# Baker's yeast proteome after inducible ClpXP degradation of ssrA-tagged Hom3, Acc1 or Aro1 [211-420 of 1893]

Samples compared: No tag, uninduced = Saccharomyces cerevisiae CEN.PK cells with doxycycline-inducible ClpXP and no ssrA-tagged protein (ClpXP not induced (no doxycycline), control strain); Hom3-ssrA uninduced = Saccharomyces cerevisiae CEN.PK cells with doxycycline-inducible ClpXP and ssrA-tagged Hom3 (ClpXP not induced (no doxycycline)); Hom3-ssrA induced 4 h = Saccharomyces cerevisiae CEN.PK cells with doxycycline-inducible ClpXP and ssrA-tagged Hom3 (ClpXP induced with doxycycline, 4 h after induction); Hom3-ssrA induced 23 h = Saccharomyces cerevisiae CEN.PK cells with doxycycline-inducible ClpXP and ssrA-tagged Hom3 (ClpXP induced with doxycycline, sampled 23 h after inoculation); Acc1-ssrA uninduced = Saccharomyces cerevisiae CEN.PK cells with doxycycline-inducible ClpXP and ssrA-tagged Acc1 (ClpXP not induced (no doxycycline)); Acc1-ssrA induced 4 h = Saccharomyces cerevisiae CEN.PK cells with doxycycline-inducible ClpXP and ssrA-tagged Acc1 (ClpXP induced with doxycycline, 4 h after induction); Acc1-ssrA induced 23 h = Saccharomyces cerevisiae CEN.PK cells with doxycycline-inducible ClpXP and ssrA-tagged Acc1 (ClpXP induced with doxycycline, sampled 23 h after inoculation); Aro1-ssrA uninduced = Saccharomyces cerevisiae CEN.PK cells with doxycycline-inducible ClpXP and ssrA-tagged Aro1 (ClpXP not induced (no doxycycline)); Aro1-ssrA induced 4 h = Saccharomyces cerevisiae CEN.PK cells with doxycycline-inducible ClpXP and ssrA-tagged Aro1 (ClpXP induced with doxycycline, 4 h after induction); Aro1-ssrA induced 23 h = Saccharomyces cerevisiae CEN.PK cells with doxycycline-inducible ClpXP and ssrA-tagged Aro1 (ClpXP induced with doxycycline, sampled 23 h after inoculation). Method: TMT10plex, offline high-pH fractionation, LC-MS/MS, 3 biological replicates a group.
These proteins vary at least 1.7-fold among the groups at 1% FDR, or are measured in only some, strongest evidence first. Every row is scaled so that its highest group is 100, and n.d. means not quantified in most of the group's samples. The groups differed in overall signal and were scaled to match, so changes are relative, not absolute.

symbol	description	No tag, uninduced	Hom3-ssrA uninduced	Hom3-ssrA induced 4 h	Hom3-ssrA induced 23 h	Acc1-ssrA uninduced	Acc1-ssrA induced 4 h	Acc1-ssrA induced 23 h	Aro1-ssrA uninduced	Aro1-ssrA induced 4 h	Aro1-ssrA induced 23 h
YPL225W	Protein PBDC1 homolog	85	100	51	12	75	54	28	71	39	18
DPH5	Diphthine methyl ester synthase	77	71	17	9	100	16	26	86	17	19
RET3	Coatomer subunit zeta	100	99	28	13	83	26	31	89	26	31
GEA2	ARF guanine-nucleotide exchange factor 2	27	32	59	77	24	59	89	24	58	100
YER156C	MYG1 protein YER156C	77	67	28	22	100	33	21	87	26	30
GCD10	tRNA (adenine(58)-N(1))-methyltransferase non-catalytic subunit TRM6	86	92	22	11	100	24	9	94	20	14
SDH2	Succinate dehydrogenase [ubiquinone] iron-sulfur subunit, mitochondrial	100	87	30	21	94	26	19	92	27	29
ARL3	ADP-ribosylation factor-like protein 3	29	25	57	93	22	70	89	23	64	100
VFA1	VPS4-associated protein 1	12	16	47	100	13	26	33	13	33	52
SCD6	Protein SCD6	80	39	8	19	100	9	17	83	10	35
WRS1	Tryptophan--tRNA ligase, cytoplasmic	92	81	33	27	100	35	28	97	33	30
HTS1	Histidine--tRNA ligase, mitochondrial	92	92	38	23	100	40	25	96	33	25
VMA6	V-type proton ATPase subunit d	72	71	22	17	100	17	23	99	21	32
NUP2	Nucleoporin NUP2	83	88	32	14	100	30	15	97	26	16
MET22	3'(2'),5'-bisphosphate nucleotidase	92	100	45	19	90	41	28	81	29	33
APS1	AP-1 complex subunit sigma-1	33	34	66	87	25	63	100	26	64	100
ERG25	C-4 methylsterol oxidase ERG25	100	97	48	15	72	66	30	82	90	19
NCE102	Non-classical export protein 2	20	18	42	77	17	42	51	18	52	100
QCR10	Cytochrome b-c1 complex subunit 10, mitochondrial	32	30	55	63	23	51	58	24	62	100
TIF3	Eukaryotic translation initiation factor 4B	87	77	32	30	100	35	29	98	33	31
CWC22	Pre-mRNA-splicing factor CWC22	21	27	61	75	17	56	70	20	66	100
ATP6	ATP synthase subunit a	23	25	38	77	18	40	89	20	35	100
RTP1	RNA polymerase II assembly factor RTP1	26	27	60	99	22	55	100	23	59	89
DUT1	Deoxyuridine 5'-triphosphate nucleotidohydrolase	26	28	55	100	24	50	85	19	37	66
SEC27	Coatomer subunit beta'	82	89	39	18	100	30	27	93	31	55
VTA1	Vacuolar protein sorting-associated protein VTA1	26	24	61	96	24	88	100	18	62	84
ADE4	Amidophosphoribosyltransferase	86	81	40	21	99	40	24	100	34	24
HHF1	Histone H4	27	29	53	92	21	43	62	26	56	100
CPA1	Carbamoyl phosphate synthase arginine-specific small chain	100	71	25	18	92	19	18	84	20	21
ASG1	Activator of stress genes 1	32	32	63	100	27	52	72	31	53	87
ASN1	Asparagine synthetase [glutamine-hydrolyzing] 1	38	31	85	100	28	46	41	27	55	89
HER1	HMG2-induced ER-remodeling protein 1	20	17	44	100	20	35	57	21	45	89
HEM25	Mitochondrial glycine transporter	24	14	44	79	16	43	61	15	39	100
AIP1	Actin-interacting protein 1	78	96	26	17	100	18	24	100	17	28
VMA8	V-type proton ATPase subunit D	24	22	43	86	20	38	55	21	43	100
YHR020W	Putative proline--tRNA ligase YHR020W	84	78	26	17	100	26	20	98	23	22
PCM1	Phosphoacetylglucosamine mutase	100	100	42	17	90	46	41	99	60	25
PHO86	Inorganic phosphate transporter PHO86	20	28	52	79	18	46	91	19	61	100
PRO1	Glutamate 5-kinase	74	89	16	11	100	14	14	93	18	19
LYS12	Homoisocitrate dehydrogenase, mitochondrial	87	70	24	19	100	22	26	91	21	26
ERG3	Delta(7)-sterol 5(6)-desaturase ERG3	90	93	35	20	100	51	29	95	46	21
RPS1B	Small ribosomal subunit protein eS1B	98	100	41	15	98	45	20	95	40	19
UBA4	Adenylyltransferase and sulfurtransferase UBA4	92	86	17	13	100	20	21	89	17	23
NQM1	Transaldolase NQM1	17	18	18	33	20	15	100	31	16	31
IPP1	Inorganic pyrophosphatase	77	64	21	17	100	19	20	94	20	33
PGA2	Processing of GAS1 and ALP protein 2	29	27	60	97	23	77	100	23	66	91
BUR2	Protein BUR2	26	29	53	82	23	52	100	28	55	74
TPD3	Protein phosphatase PP2A regulatory subunit A	30	34	66	79	28	68	100	29	69	94
CDC37	Hsp90 co-chaperone Cdc37	23	16	34	100	20	37	73	24	32	84
ERG13	Hydroxymethylglutaryl-CoA synthase	78	66	27	23	100	29	54	90	30	41
NMA2	Nicotinamide/nicotinic acid mononucleotide adenylyltransferase 2	23	27	63	63	23	58	67	27	68	100
NPR1	Nitrogen permease reactivator protein	97	100	41	17	94	39	17	98	37	17
RPL40A	Ubiquitin-ribosomal protein eL40A fusion protein	33	28	56	41	23	54	17	29	68	100
BCP1	Protein BCP1	86	84	31	16	100	35	23	86	31	27
GLT1	Glutamate synthase [NADH]	89	76	43	30	99	44	26	100	46	30
NSR1	Nuclear localization sequence-binding protein	97	71	51	19	100	49	26	93	52	28
NIP7	60S ribosome subunit biogenesis protein NIP7	91	88	25	12	90	23	15	100	24	21
CAP1	F-actin-capping protein subunit alpha	20	25	38	57	15	42	86	18	39	100
TRM11	tRNA (guanine(10)-N(2))-methyltransferase	70	68	29	13	100	30	25	85	28	20
TSC13	Very-long-chain enoyl-CoA reductase	27	30	60	72	25	54	73	25	58	100
CRH1	Congo red hypersensitive protein 1	14	19	33	62	24	38	100	14	30	49
GIS2	Zinc finger protein GIS2	100	76	69	40	94	68	20	95	58	21
ALD6	Magnesium-activated aldehyde dehydrogenase, cytosolic	100	79	30	17	90	30	48	79	26	35
PKH2	Serine/threonine-protein kinase PKH2	28	27	63	100	25	57	69	22	75	90
PSG1	PMA1 stabilization in the Golgi protein 1	32	33	72	100	29	69	63	31	76	91
AEP3	ATPase expression protein 3	24	27	58	100	25	53	65	25	61	77
LDO16	Lipid droplet organization protein LDO16	20	23	51	91	14	38	67	15	55	100
SOD2	Superoxide dismutase [Mn], mitochondrial	19	22	55	91	15	36	42	19	48	100
ITR1	Myo-inositol transporter 1	33	41	78	58	26	80	93	27	100	32
TPS1	Alpha,alpha-trehalose-phosphate synthase [UDP-forming] 56 kDa subunit	22	20	16	26	26	28	24	30	100	22
ASP1	L-asparaginase 1	91	77	31	21	100	25	18	81	20	31
MRPS9	Small ribosomal subunit protein uS9m	61	59	25	21	100	25	10	88	24	21
PUN1	Protein PUN1	21	25	40	60	20	44	100	21	39	40
CHS3	Chitin synthase 3	100	96	27	14	92	31	20	94	28	27
SPC2	Signal peptidase complex subunit 2	31	31	64	97	25	58	84	27	64	100
YER010C	4-hydroxy-4-methyl-2-oxoglutarate aldolase	23	23	57	51	15	63	55	16	60	100
RSC8	Chromatin structure-remodeling complex protein RSC8	85	92	38	27	100	31	32	99	34	38
NAN1	NET1-associated nuclear protein 1	76	76	27	25	92	26	26	100	31	30
UPF3	Nonsense-mediated mRNA decay protein 3	35	21	83	100	30	78	60	30	83	77
HFD1	Fatty aldehyde dehydrogenase HFD1	31	33	55	77	28	57	100	29	72	98
MUP1	High-affinity methionine permease	49	50	39	69	40	98	78	39	100	24
MYO3	Myosin-3	30	20	67	88	26	63	69	27	69	100
PTI1	Protein PTI1	30	25	56	100	25	68	81	23	57	93
MNL2	Putative endoplasmic reticulum mannosidase MNL2	21	26	52	84	21	63	73	16	59	100
SPF1	Endoplasmic reticulum transmembrane helix translocase	87	86	45	28	100	45	47	93	46	39
MRPS5	Small ribosomal subunit protein uS5m	83	96	47	7	100	57	23	97	48	18
ATG2	Autophagy-related protein 2	21	26	41	80	21	44	64	22	47	100
MMF1	Protein MMF1, mitochondrial	13	12	30	100	11	32	65	12	25	66
URA3	Orotidine 5'-phosphate decarboxylase	100	98	64	23	98	77	36	91	55	38
PAM16	Mitochondrial import inner membrane translocase subunit TIM16	90	81	39	18	100	31	25	98	34	31
POL32	DNA polymerase delta subunit 3	28	28	57	77	23	64	79	21	64	100
GLR1	Glutathione reductase	23	23	17	63	21	18	58	22	14	100
ACF2	Glucan endo-1,3-beta-D-glucosidase 2	21	22	48	77	19	47	51	20	49	100
YLR278C	Uncharacterized transcriptional regulatory protein YLR278C	26	28	51	89	22	66	100	22	61	95
DTD1	D-aminoacyl-tRNA deacylase	87	100	35	17	85	34	26	90	35	24
RPS4A	Small ribosomal subunit protein eS4A	96	94	43	26	97	48	29	100	42	39
PRT1	Eukaryotic translation initiation factor 3 subunit B	82	85	37	19	100	44	31	95	34	25
ABF2	ARS-binding factor 2, mitochondrial	36	33	69	100	28	60	77	27	61	87
RSC9	Chromatin structure-remodeling complex subunit RSC9	87	83	20	14	89	23	12	100	26	13
MDM38	Mitochondrial distribution and morphology protein 38	29	30	60	100	28	58	73	25	53	78
ADH1	Alcohol dehydrogenase 1	100	83	32	20	89	37	46	98	29	48
MLH2	DNA mismatch repair protein MLH2	32	28	60	84	23	52	54	25	61	100
RPS18A	Small ribosomal subunit protein uS13A	83	88	34	29	100	41	29	94	38	35
RAD59	DNA repair protein RAD59	100	77	35	21	85	70	35	89	61	24
NOG2	Nucleolar GTP-binding protein 2	91	77	40	30	100	48	30	96	43	30
ARE2	Sterol O-acyltransferase 2	28	34	61	76	26	64	100	27	61	77
VAR1	Small ribosomal subunit protein uS3m	78	63	26	20	100	26	17	93	27	22
CSS1	Secreted protein CSS1	13	17	17	16	18	36	100	16	16	14
OSW7	Outer spore wall protein 7	21	23	46	100	22	59	85	21	53	85
PRS3	Ribose-phosphate pyrophosphokinase 3	76	71	29	19	100	33	19	92	27	20
FEN2	Pantothenate transporter FEN2	19	22	28	49	19	58	100	24	54	38
PRY2	Protein PRY2	19	18	31	49	15	31	100	18	36	56
CPR3	Peptidyl-prolyl cis-trans isomerase C, mitochondrial	92	68	45	17	99	39	31	100	38	32
FSH1	Family of serine hydrolases 1	40	23	55	100	18	67	62	18	55	67
HRD1	ERAD-associated E3 ubiquitin-protein ligase HRD1	24	25	46	86	22	59	87	20	54	100
NMD3	60S ribosomal export protein NMD3	78	77	28	20	100	28	33	100	25	28
VMA1	V-type proton ATPase catalytic subunit A	94	100	41	17	90	43	34	91	37	28
ACH1	Acetyl-CoA hydrolase	17	16	32	77	20	28	47	21	28	100
KEI1	Inositol phosphorylceramide synthase regulatory subunit KEI1	35	35	82	100	28	72	73	29	84	91
ARO80	Transcriptional activator ARO80	26	34	63	64	20	58	100	28	57	71
GWT1	GPI-anchored wall transfer protein 1	28	34	66	88	23	65	100	26	66	70
SSY5	SPS-sensor serine protease component SSY5	100	97	48	15	88	70	33	83	57	14
FAS2	Fatty acid synthase subunit alpha	53	50	36	23	47	54	100	49	35	33
RAD4	DNA repair protein RAD4	21	22	53	100	18	46	52	20	56	64
POM33	Pore membrane protein of 33 kDa	19	22	36	100	20	27	46	19	36	88
COS6	Protein COS6	21	22	33	88	17	77	100	21	49	54
ATP20	ATP synthase subunit g, mitochondrial	95	100	58	14	88	52	25	90	47	30
LOC1	60S ribosomal subunit assembly/export protein LOC1	29	21	100	77	20	85	66	19	91	73
ADE8	Phosphoribosylglycinamide formyltransferase	75	100	47	20	87	53	22	81	36	27
RTS1	Serine/threonine-protein phosphatase 2A 56 kDa regulatory subunit delta isoform	31	24	61	80	28	56	85	31	56	100
SET2	Histone-lysine N-methyltransferase, H3 lysine-36 specific	30	33	63	100	32	58	77	30	68	94
SPE2	S-adenosylmethionine decarboxylase proenzyme	100	99	38	25	91	36	20	94	38	35
GCD2	Translation initiation factor eIF2B subunit delta	43	34	100	91	34	92	91	33	94	93
HEM3	Porphobilinogen deaminase	45	45	17	40	100	16	18	80	17	26
GRS1	Glycine--tRNA ligase 1, mitochondrial	94	83	29	19	100	30	29	96	29	30
GRE2	NADPH-dependent methylglyoxal reductase GRE2	83	95	28	18	91	39	34	100	42	20
RRP8	25S rRNA (adenine(645)-N(1))-methyltransferase	34	31	69	100	24	73	69	22	69	47
CMK2	Calcium/calmodulin-dependent protein kinase II	23	24	41	100	20	42	76	21	36	65
YSP3	Subtilisin-like protease 3	15	16	27	100	16	19	43	19	25	78
GPM1	Phosphoglycerate mutase 1	83	81	39	15	100	44	28	99	36	32
STE2	Pheromone alpha factor receptor	71	73	27	18	96	28	19	100	26	22
ALD5	Aldehyde dehydrogenase 5, mitochondrial	28	27	46	100	27	38	57	23	40	65
YKL018C-A	Uncharacterized protein YKL018C-A	39	36	78	100	27	74	77	31	90	91
PPZ1	Serine/threonine-protein phosphatase PP-Z1	26	25	51	100	19	45	63	20	57	92
FPR4	FK506-binding protein 4	53	26	100	64	58	95	56	52	96	53
VTC3	Vacuolar transporter chaperone 3 complex subunit 3	30	26	53	100	24	59	65	26	64	77
ERG4	Delta(24(24(1)))-sterol reductase ERG4	34	39	71	90	30	56	58	34	71	100
HSP104	Heat shock protein 104	29	34	37	62	42	38	100	51	34	75
VMA10	V-type proton ATPase subunit G	76	73	17	12	99	16	8	100	19	17
MET3	Sulfate adenylyltransferase	100	73	41	26	83	45	36	83	41	33
COX6	Cytochrome c oxidase subunit 6, mitochondrial	21	16	34	100	16	33	52	20	35	97
YLH47	LETM1 domain-containing protein YLH47, mitochondrial	30	32	54	77	28	53	100	29	46	91
MLC1	Myosin light chain 1	30	29	92	81	21	75	100	21	80	99
CHZ1	Histone H2A.Z-specific chaperone CHZ1	26	25	80	100	20	59	90	23	58	46
FRE4	Ferric reductase transmembrane component 4	24	37	37	22	18	100	94	14	61	20
SIS2	Phosphopantothenoylcysteine decarboxylase subunit SIS2	28	31	63	95	26	62	81	27	66	100
TPA1	Prolyl 3,4-dihydroxylase TPA1	89	78	27	29	95	21	24	100	24	26
GAT1	Transcriptional regulatory protein GAT1	70	72	47	35	95	44	22	100	58	24
VPS74	Vacuolar protein sorting-associated protein 74	92	100	41	9	87	48	14	91	36	35
CIS3	Cell wall mannoprotein CIS3	26	27	41	63	24	44	100	24	36	53
MOT2	General negative regulator of transcription subunit 4	79	85	26	23	100	21	26	96	29	31
FPR3	Peptidyl-prolyl cis-trans isomerase	49	26	84	56	48	90	54	43	100	57
OSM1	Fumarate reductase 2	30	36	66	68	22	71	77	25	68	100
MAE1	NAD-dependent malic enzyme, mitochondrial	40	42	89	100	34	70	83	35	74	90
PET10	Protein PET10	100	88	59	21	74	33	21	97	53	39
YLR407W	Uncharacterized protein YLR407W	25	22	38	75	20	49	100	18	51	84
CDC50	Phospholipid-transporting ATPase accessory subunit CDC50	78	85	35	45	100	32	26	92	37	44
CTF18	Chromosome transmission fidelity protein 18	29	30	57	100	25	56	74	28	68	77
ATM1	Iron-sulfur clusters transporter ATM1, mitochondrial	32	35	61	100	30	63	86	31	64	95
ERG11	Lanosterol 14-alpha demethylase CYP51	100	64	26	22	77	29	26	76	23	16
SAM2	S-adenosylmethionine synthase 2	21	23	46	55	24	37	100	25	35	99
MRPL50	Large ribosomal subunit protein bL9m	76	79	40	28	100	37	21	97	32	26
YOR389W	Uncharacterized protein YOR389W	19	14	39	100	9	38	32	4	45	50
HTA1	Histone H2A.1	40	39	80	86	29	63	65	29	73	100
NPC2	Phosphatidylglycerol/phosphatidylinositol transfer protein	13	24	57	94	14	22	100	22	29	85
PDR12	ATP-dependent permease PDR12	23	29	65	100	19	56	67	18	41	49
CSN12	Cop9 signalosome complex subunit 12	32	36	67	100	34	61	86	33	62	84
IML1	Vacuolar membrane-associated protein IML1	32	30	59	88	28	52	57	27	69	100
RPL26B	Large ribosomal subunit protein uL24B	33	30	76	100	29	66	55	28	69	95
TMC1	AN1-type zinc finger protein TMC1	84	77	25	25	72	100	24	63	60	29
VHT1	Vitamin H transporter	42	47	74	38	37	73	38	34	100	21
SMT3	Ubiquitin-like protein SMT3	31	25	73	65	21	74	76	24	78	100
FRE3	Ferric reductase transmembrane component 3	19	29	62	53	14	82	47	16	100	24
CMC2	COX assembly mitochondrial protein 2	32	32	49	100	29	54	36	32	60	76
DSL1	Protein transport protein DSL1	34	35	64	100	31	67	82	28	66	82
GAP1	General amino-acid permease GAP1	100	97	20	15	87	62	18	98	42	22
PDE2	3',5'-cyclic-nucleotide phosphodiesterase 2	32	36	65	84	31	66	78	33	73	100
SIR1	Regulatory protein SIR1	21	25	56	100	20	31	59	19	41	57
FAS1	Fatty acid synthase subunit beta	36	33	31	31	36	46	100	34	26	35
MGR3	Mitochondrial inner membrane i-AAA protease supercomplex subunit MGR3	28	27	50	99	22	49	93	26	44	100
XKS1	Xylulose kinase	18	17	40	62	16	32	41	24	39	100
IST2	Increased sodium tolerance protein 2	34	33	67	77	30	53	79	36	75	100
UBC1	Ubiquitin-conjugating enzyme E2 1	30	19	49	100	18	58	87	21	55	98
PRE6	Proteasome subunit alpha type-4	24	21	51	63	20	41	47	19	46	100
ALE1	Lysophospholipid acyltransferase	29	34	57	64	26	82	100	24	64	76
PMT2	Dolichyl-phosphate-mannose--protein mannosyltransferase 2	85	94	43	29	100	45	42	99	42	35
YPR071W	Uncharacterized membrane protein YPR071W	29	33	63	82	28	63	100	24	70	99
SEC14	SEC14 cytosolic factor	100	82	30	27	94	26	27	98	25	42
COR1	Cytochrome b-c1 complex subunit 1, mitochondrial	36	26	49	80	26	48	57	26	49	100
THR1	Homoserine kinase	93	100	47	39	99	46	26	89	53	38
EUC1	Transcription factor-like protein EUC1	31	27	63	82	25	74	100	27	73	96
RPS0A	Small ribosomal subunit protein uS2A	100	63	23	12	63	24	23	60	22	26
PDX3	Pyridoxamine 5'-phosphate oxidase	18	19	38	100	18	22	36	21	23	48
RKM2	Ribosomal lysine N-methyltransferase 2	34	35	73	100	30	76	91	27	77	83
YNR034W-A	Uncharacterized protein YNR034W-A	28	34	21	28	27	19	59	50	17	100
PRP42	U1 small nuclear ribonucleoprotein component PRP42	31	34	63	100	30	61	77	29	64	89
EMP24	Endosomal protein P24B	100	91	70	4	63	50	30	73	50	34
IDP1	Isocitrate dehydrogenase [NADP], mitochondrial	93	76	41	43	100	39	30	92	44	44
CKI1	Choline kinase	31	33	59	77	28	60	100	32	59	72
PEX31	Peroxisomal membrane protein PEX31	31	34	65	90	29	63	95	27	63	100